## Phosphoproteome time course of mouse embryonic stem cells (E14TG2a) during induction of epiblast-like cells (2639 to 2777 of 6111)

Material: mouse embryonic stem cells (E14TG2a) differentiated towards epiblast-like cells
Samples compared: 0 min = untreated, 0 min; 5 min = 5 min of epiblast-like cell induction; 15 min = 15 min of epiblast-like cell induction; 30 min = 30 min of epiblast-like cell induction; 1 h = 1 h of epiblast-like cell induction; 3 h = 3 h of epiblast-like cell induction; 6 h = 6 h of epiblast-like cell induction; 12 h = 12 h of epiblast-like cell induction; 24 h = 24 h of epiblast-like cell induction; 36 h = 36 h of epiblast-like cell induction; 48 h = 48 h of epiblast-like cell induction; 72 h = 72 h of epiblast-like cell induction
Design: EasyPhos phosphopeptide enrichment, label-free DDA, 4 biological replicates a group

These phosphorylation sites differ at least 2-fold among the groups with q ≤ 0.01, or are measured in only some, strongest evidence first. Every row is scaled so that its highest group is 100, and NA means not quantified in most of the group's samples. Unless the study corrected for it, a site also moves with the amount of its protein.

gene	site	accession	protein_name	0 min	5 min	15 min	30 min	1 h	3 h	6 h	12 h	24 h	36 h	48 h	72 h
Arhgef16	S6	Q3U5C8	Rho guanine nucleotide exchange factor 16	NA	NA	NA	NA	8	8	13	10	NA	NA	32	100
Zmym4	S1065	A2A791	Zinc finger MYM-type protein 4	100	79	74	73	66	44	32	39	18	19	96	74
Rai14	S289	Q9EP71	Ankycorbin	NA	52	14	16	NA	29	21	21	31	49	23	100
Hs1bp3	S163	Q3TC93	HCLS1-binding protein 3	65	53	56	50	50	57	100	35	21	20	18	31
Rtn4	S218	Q99P72	Reticulon-4	NA	24	32	84	100	44	21	NA	NA	29	28	24
Prr14	S135	Q7TPN9	Proline-rich protein 14	35	62	57	59	42	50	58	75	67	100	39	26
Rsl1d1	S408	Q8BVY0	Ribosomal L1 domain-containing protein 1	63	43	100	13	30	45	64	33	65	75	57	68
Slc12a7	S33	Q9WVL3	Solute carrier family 12 member 7	36	31	34	46	64	100	82	65	29	NA	12	10
Ahctf1	S1222 and/or T1224	Q8CJF7	Protein ELYS	42	21	50	71	100	49	47	37	33	31	27	28
Sash3	S320	Q8K352	SAM and SH3 domain-containing protein 3	95	100	68	84	73	78	74	51	43	19	NA	NA
Eif4ebp2	S83	P70445	Eukaryotic translation initiation factor 4E-binding protein 2	10	NA	21	36	30	NA	96	48	100	NA	86	14
Srrm2	S1517	Q8BTI8	Serine/arginine repetitive matrix protein 2	17	8	25	17	22	35	22	49	29	28	87	100
Nadk	S50	P58058	NAD kinase	100	38	28	17	NA	20	30	32	41	35	39	38
Dennd4c	S971	A6H8H2	DENN domain-containing protein 4C	36	100	89	84	80	34	18	22	49	28	31	NA
Hirip3	S564	Q8BLH7	HIRA-interacting protein 3	57	45	46	43	34	38	33	53	100	90	91	45
Pcm1	S380	Q9R0L6	Pericentriolar material 1 protein	11	78	68	100	92	51	47	18	17	43	42	56
Nasp	S304	Q99MD9	Nuclear autoantigenic sperm protein	NA	NA	62	63	100	44	25	NA	28	36	99	87
Kdm4b	S418	Q91VY5	Lysine-specific demethylase 4B	88	100	99	99	97	68	42	36	53	NA	36	67
Phf11	S170	A6H5X4	PHD finger protein 11	15	43	100	49	61	28	25	13	NA	36	15	NA
Usp24	S1153	B1AY13	Ubiquitin carboxyl-terminal hydrolase 24	57	29	NA	15	19	28	18	96	84	69	100	49
Nop56	T564	Q9D6Z1	Nucleolar protein 56	60	41	49	27	23	67	78	48	65	88	73	100
Usp24	S1150	B1AY13	Ubiquitin carboxyl-terminal hydrolase 24	57	29	NA	15	26	28	18	96	84	69	100	65
Erf	S185	P70459	ETS domain-containing transcription factor ERF	18	95	64	100	39	36	23	NA	14	28	26	NA
Lzts2	S224	Q91YU6	Leucine zipper putative tumor suppressor 2	66	33	35	20	30	38	40	34	49	76	82	100
Msh6	S252	P54276	DNA mismatch repair protein Msh6	100	41	35	14	17	21	25	28	21	18	20	14
Mtbp	S697	Q8BJS8	Mdm2-binding protein	31	86	97	100	58	15	47	37	23	24	NA	31
Tp53bp1	S382	P70399	TP53-binding protein 1	54	51	39	31	44	52	45	36	40	70	100	73
Arhgap17	T730	Q3UIA2	Rho GTPase-activating protein 17	8	45	16	58	81	100	50	49	33	17	52	39
Bcl9l	S1014	Q67FY2	B-cell CLL/lymphoma 9-like protein	65	100	96	83	80	37	NA	34	NA	40	29	34
Tp53bp1	S268	P70399	TP53-binding protein 1	47	44	52	14	42	51	49	37	60	68	98	100
Tjp1	T379	P39447	Tight junction protein ZO-1	34	44	40	NA	29	20	23	NA	35	45	56	100
Eif2ak4	S554	Q9QZ05	eIF-2-alpha kinase GCN2	49	45	45	28	22	39	37	36	31	18	59	100
Rbmxl2	S125	Q9DAE2		60	65	72	100	85	88	82	84	71	93	66	26
Eif3a	S584	P23116	Eukaryotic translation initiation factor 3 subunit A	NA	19	17	NA	36	31	45	47	61	100	56	NA
Fam117a	S318	Q7TNF9	Protein FAM117A	100	78	73	91	95	88	59	84	64	41	42	26
Nolc1	S646	E9Q5C9	Nucleolar and coiled-body phosphoprotein 1	41	44	41	43	29	33	35	41	69	100	83	52
Arhgap42	S707	B2RQE8	Rho GTPase-activating protein 42	100	37	35	17	18	NA	21	29	27	27	NA	NA
Tbc1d10b	T136	Q8BHL3	TBC1 domain family member 10B	100	33	34	14	27	43	75	44	31	46	10	12
Cdc20	S41	Q9JJ66	Cell division cycle protein 20 homolog	48	39	31	30	51	43	69	64	100	81	49	46
Cert1	S132 and/or S135	Q9EQG9	Ceramide transfer protein	32	26	24	43	45	45	61	67	67	70	100	69
Prrt3	S791	Q6PE13	Proline-rich transmembrane protein 3	47	70	89	91	100	40	24	20	18	20	NA	NA
Apc	S1384	Q61315	Adenomatous polyposis coli protein	47	80	74	70	100	70	48	36	53	61	23	22
Phldb1	S382	Q6PDH0	Pleckstrin homology-like domain family B member 1	26	NA	NA	NA	NA	NA	33	100	52	NA	22	25
Rgs4	S105 and/or S108	O08899	Regulator of G-protein signaling 4	81	100	92	53	51	30	21	23	27	34	39	34
Brwd1	S1718	Q921C3	Bromodomain and WD repeat-containing protein 1	76	50	70	65	86	100	84	97	74	62	44	32
Foxo4	S230	Q9WVH3	Forkhead box protein O4	43	48	49	66	67	29	46	79	100	99	92	54
Snurf	T30	Q9WU12	SNRPN upstream reading frame protein	NA	NA	NA	NA	NA	NA	14	36	48	100	37	NA
Zfp532	S333	S4R2I9	Zinc finger protein 532	33	28	32	32	26	29	40	64	100	74	83	55
Ybx3	S52	Q9JKB3	Y-box-binding protein 3	63	35	41	39	42	41	46	54	68	63	98	100
Aff1	S183	O88573	AF4/FMR2 family member 1	100	73	82	82	82	80	79	64	25	11	22	29
Bag3	S270 and/or S274	Q9JLV1	BAG family molecular chaperone regulator 3	96	52	48	62	68	86	88	100	93	62	38	29
Ank3	S1473	G5E8K5	Ankyrin-3	13	100	40	27	26	14	NA	NA	NA	NA	NA	NA
Mme	S6	Q61391	Neprilysin	60	63	57	100	54	48	51	77	53	38	21	14
H1-4	T18	P43274	Histone H1.4	61	48	47	36	47	74	69	49	57	57	72	100
Rps6ka3	S369	P18654	Ribosomal protein S6 kinase alpha-3	34	87	87	88	100	71	50	38	14	29	22	48
Pcnp	S53	Q6P8I4	PEST proteolytic signal-containing nuclear protein	46	37	42	53	51	60	47	29	36	23	100	73
Smarca5	T112	Q91ZW3	SWI/SNF-related matrix-associated actin-dependent regulator of chromatin subfamily A member 5	69	88	100	76	56	34	37	36	49	46	70	61
Cdc25a	S287	P48964	M-phase inducer phosphatase 1	23	53	44	51	36	26	21	30	38	100	40	25
Mdn1	S4883	A2ANY6	Midasin	100	52	40	12	16	34	31	30	30	41	64	79
Sox2	S251	P48432	Transcription factor SOX-2	39	26	87	69	100	77	92	68	40	16	35	12
Kmt2d	S2266	Q6PDK2	Histone-lysine N-methyltransferase 2D	66	93	100	71	46	39	38	35	26	NA	24	23
Bop1	S11	P97452	Ribosome biogenesis protein BOP1	33	34	39	42	31	47	55	55	51	97	100	86
Ubxn7	S266	Q6P5G6	UBX domain-containing protein 7	44	100	70	28	22	17	22	24	27	24	31	32
Dtl	T196	Q3TLR7	Denticleless protein homolog	NA	11	10	15	25	36	NA	34	55	100	40	23
Crebbp	S120	P45481	Histone lysine acetyltransferase CREBBP	86	100	89	98	66	78	97	100	66	45	34	44
Afdn	S1275	Q9QZQ1	Afadin	57	31	28	21	32	43	63	78	79	79	73	100
Nfkb1	S944	P25799	Nuclear factor NF-kappa-B p105 subunit	10	73	60	66	100	69	NA	63	NA	34	NA	NA
Mki67	S1825	E9PVX6	Proliferation marker protein Ki-67	20	44	48	25	29	45	67	44	58	100	60	72
Senp6	S355 and/or S356	Q6P7W0	Sentrin-specific protease 6	81	10	NA	11	28	23	94	100	76	16	78	87
Nelfe	S37	P19426	Negative elongation factor E	NA	80	100	50	25	NA	NA	NA	NA	22	23	NA
Ctnna1	S652	P26231	Catenin alpha-1	51	30	68	9	72	59	78	52	57	63	79	100
Dnmt3b	S421	O88509	DNA (cytosine-5)-methyltransferase 3B	NA	NA	NA	NA	NA	NA	NA	5	24	69	100	26
Kmt2d	S2253	Q6PDK2	Histone-lysine N-methyltransferase 2D	71	99	100	71	46	40	40	35	29	13	24	25
Rock1	S1336	P70335	Rho-associated protein kinase 1	34	24	32	20	NA	18	15	19	14	17	29	100
Ddx41	S66	Q91VN6	Probable ATP-dependent RNA helicase DDX41	100	60	52	56	57	58	55	52	41	17	46	71
Med24	S860	Q99K74	Mediator of RNA polymerase II transcription subunit 24	41	84	97	100	80	NA	NA	NA	NA	23	NA	NA
Nefm	S502	P08553	Neurofilament medium polypeptide	9	14	27	25	44	66	67	100	68	23	36	25
Cdc25a	S284	P48964	M-phase inducer phosphatase 1	25	56	46	53	38	28	22	30	36	100	42	24
Itsn1	S558	Q9Z0R4	Intersectin-1	29	31	21	26	NA	15	NA	32	100	53	52	54
Spag9	S203 and/or T217	Q58A65	C-Jun-amino-terminal kinase-interacting protein 4	NA	100	69	18	NA	NA	NA	NA	NA	NA	NA	25
Stx7	S129	O70439	Syntaxin-7	66	100	91	69	63	70	37	36	30	27	22	23
Gsk3b	S219	Q9WV60	Glycogen synthase kinase-3 beta	NA	NA	NA	NA	NA	24	44	63	73	60	94	100
Dsp	S22	E9Q557	Desmoplakin	100	NA	32	NA	21	29	64	NA	9	NA	NA	NA
Pwwp3a	S103	Q6DID5	PWWP domain-containing DNA repair factor 3A	39	33	30	36	41	33	32	37	66	100	77	31
Phf3	S656	B2RQG2	PHD finger protein 3	29	66	100	39	10	42	18	12	22	34	22	10
Nefm	S610	P08553	Neurofilament medium polypeptide	19	17	26	22	62	79	100	75	59	36	24	33
Golga4	T39	Q91VW5	Golgin subfamily A member 4	36	67	79	100	84	72	28	31	33	52	20	12
Bysl	S166 and/or S169	O54825	Bystin	32	35	35	28	30	37	40	57	47	77	86	100
Mast3	S168	Q3U214	Microtubule-associated serine/threonine-protein kinase 3	51	95	100	82	57	49	42	41	32	NA	20	16
Ulk1	S341	O70405	Serine/threonine-protein kinase ULK1	68	58	24	48	67	100	69	90	37	17	NA	27
Pou3f1	S324	P21952	POU domain, class 3, transcription factor 1	NA	NA	NA	NA	NA	NA	NA	NA	19	60	100	62
Crebzf	S195	Q91ZR3	CREB/ATF bZIP transcription factor	NA	NA	NA	NA	NA	26	36	44	40	100	65	46
Blm	S467	O88700	RecQ-like DNA helicase BLM	53	100	81	89	44	41	14	42	51	55	26	30
Ltv1	S216	Q6NSQ7	Protein LTV1 homolog	28	NA	17	NA	NA	15	NA	NA	NA	24	88	100
Gab1	S403	Q9QYY0	GRB2-associated-binding protein 1	NA	NA	NA	NA	NA	NA	NA	10	NA	100	64	25
Znf830	S187	Q8R1N0	Zinc finger protein 830	NA	79	92	99	100	60	48	29	35	34	36	31
Ercc5	S374	P35689	DNA excision repair protein ERCC-5	54	28	NA	20	NA	38	64	52	61	56	74	100
Ticrr	S830	Q8BQ33	Treslin	NA	100	88	33	23	23	30	NA	30	37	22	NA
Ahdc1	S1060	Q6PAL7	Transcription factor Gibbin	NA	27	26	NA	17	NA	16	21	48	56	26	100
Optn	S297 and/or S300	Q8K3K8	Optineurin	17	NA	36	NA	16	NA	NA	NA	34	37	100	68
Tbx3	S438	P70324	T-box transcription factor TBX3	67	51	56	36	47	100	70	49	8	NA	NA	NA
Clasp2	S322	Q8BRT1	CLIP-associating protein 2	NA	NA	NA	NA	NA	21	24	33	41	42	100	NA
Lrba	S979	Q9ESE1	Lipopolysaccharide-responsive and beige-like anchor protein	48	67	100	81	77	50	53	48	70	24	17	20
Dlg5	S1218	E9Q9R9	Disks large homolog 5	82	86	69	43	51	48	100	83	58	16	NA	27
Arid3a	S78	Q62431	AT-rich interactive domain-containing protein 3A	74	100	76	49	84	81	84	64	40	14	22	41
Klc2	S575	O88448	Kinesin light chain 2	38	32	22	36	38	39	29	31	39	33	64	100
Pan3	S354	Q640Q5	PAN2-PAN3 deadenylation complex subunit Pan3	16	41	28	26	30	75	94	100	98	43	87	77
Rps6ka6	S392	Q7TPS0	Ribosomal protein S6 kinase	11	39	38	55	70	55	24	40	52	100	98	72
Senp1	S406	P59110	Sentrin-specific protease 1	NA	41	100	50	57	NA	13	NA	NA	14	16	NA
Luzp1	S988	Q8R4U7	Leucine zipper protein 1	NA	21	NA	53	48	34	39	44	88	100	57	51
Sqstm1	T269	Q64337	Sequestosome-1	28	23	31	17	65	100	98	41	47	81	50	82
Psd4	S968	Q8BLR5	PH and SEC7 domain-containing protein 4	21	21	22	NA	15	19	NA	13	53	100	66	32
Znhit6	S39	Q3UFB2	Box C/D snoRNA protein 1	38	49	39	40	NA	46	43	44	38	30	36	100
Sccpdh	S217	Q8R127	Saccharopine dehydrogenase-like oxidoreductase	100	59	51	65	64	61	51	42	39	24	26	NA
Cdc42bpa	S1638 and/or S1641	Q3UU96	Serine/threonine-protein kinase MRCK alpha	100	93	64	73	61	58	NA	NA	NA	39	26	42
Fkbp3	S100	Q62446	Peptidyl-prolyl cis-trans isomerase FKBP3	NA	NA	NA	14	23	35	NA	100	40	15	NA	NA
Mug1	S565 and/or T566 and/or S567	P28665	Murinoglobulin-1	NA	14	20	33	39	24	44	63	100	89	51	NA
Styxl2	S431	Q148W8	Serine/threonine/tyrosine-interacting-like protein 2	NA	7	15	6	25	16	26	100	63	38	16	NA
Cdca2	S758	Q14B71	Cell division cycle-associated protein 2	43	47	40	49	28	46	74	66	97	100	76	63
Mark3	S391	Q03141	MAP/microtubule affinity-regulating kinase 3	18	12	NA	12	21	34	34	100	71	79	68	67
Helz	S1247	Q6DFV5	Probable helicase with zinc finger domain	100	25	24	21	26	30	30	32	24	19	18	18
Usp36	S923	B1AQJ2	Ubiquitin carboxyl-terminal hydrolase 36	32	28	33	36	25	36	37	34	41	45	72	100
Zmym4	S1072	A2A791	Zinc finger MYM-type protein 4	100	90	73	65	62	47	32	26	35	15	92	69
Ralgapa1	S1003	Q6GYP7	Ral GTPase-activating protein subunit alpha-1	100	83	84	79	36	36	18	21	11	19	12	24
Tns3	S332	Q5SSZ5	Tensin-3	37	NA	20	32	NA	27	45	90	100	47	38	NA
Zfp185	S317	G5E8W8	Zinc finger protein 185	38	37	28	46	45	37	38	16	92	93	76	100
Hjurp	S503	Q6PG16	Holliday junction recognition protein	28	NA	25	NA	27	41	54	52	67	97	100	86
Gemin4	S84	Q6P6L6	Gem (Nuclear organelle) associated protein 4	35	64	69	74	100	82	63	41	37	39	47	38
Q9CPS8	S34	Q9CPS8	Small membrane A-kinase anchor protein	100	57	77	32	33	41	46	49	43	39	21	25
Renbp	S409	P82343	N-acylglucosamine 2-epimerase	87	86	39	47	45	52	100	36	38	20	NA	14
Trip12	S1087	G5E870	E3 ubiquitin-protein ligase TRIP12	22	51	50	23	41	39	64	53	98	100	44	23
Atxn3	S321	Q9CVD2	Ataxin-3	40	34	38	40	25	31	72	85	68	100	45	30
Smarca4	S613	Q3TKT4	SWI/SNF-related matrix-associated actin-dependent regulator of chromatin subfamily A member 4	86	89	78	65	62	85	76	62	44	26	73	100
Lrch4	S25	Q921G6	Leucine-rich repeat and calponin homology domain-containing protein 4	33	61	60	59	93	98	100	78	91	54	41	56
Crtc2	S461	Q3U182	CREB-regulated transcription coactivator 2	NA	100	93	67	60	38	20	NA	NA	NA	11	NA
Nup214	T1156	Q80U93	Nuclear pore complex protein Nup214	NA	89	100	25	21	NA	27	10	27	21	16	NA
Flna	S1084	Q8BTM8	Filamin-A	100	89	63	74	62	44	35	42	71	75	82	74
Myo9b	S1335	Q9QY06	Unconventional myosin-IXb	100	85	50	68	28	23	26	37	38	31	29	20
Polr2a	S1836	P08775	DNA-directed RNA polymerase II subunit RPB1	19	69	73	100	90	83	70	61	76	78	65	49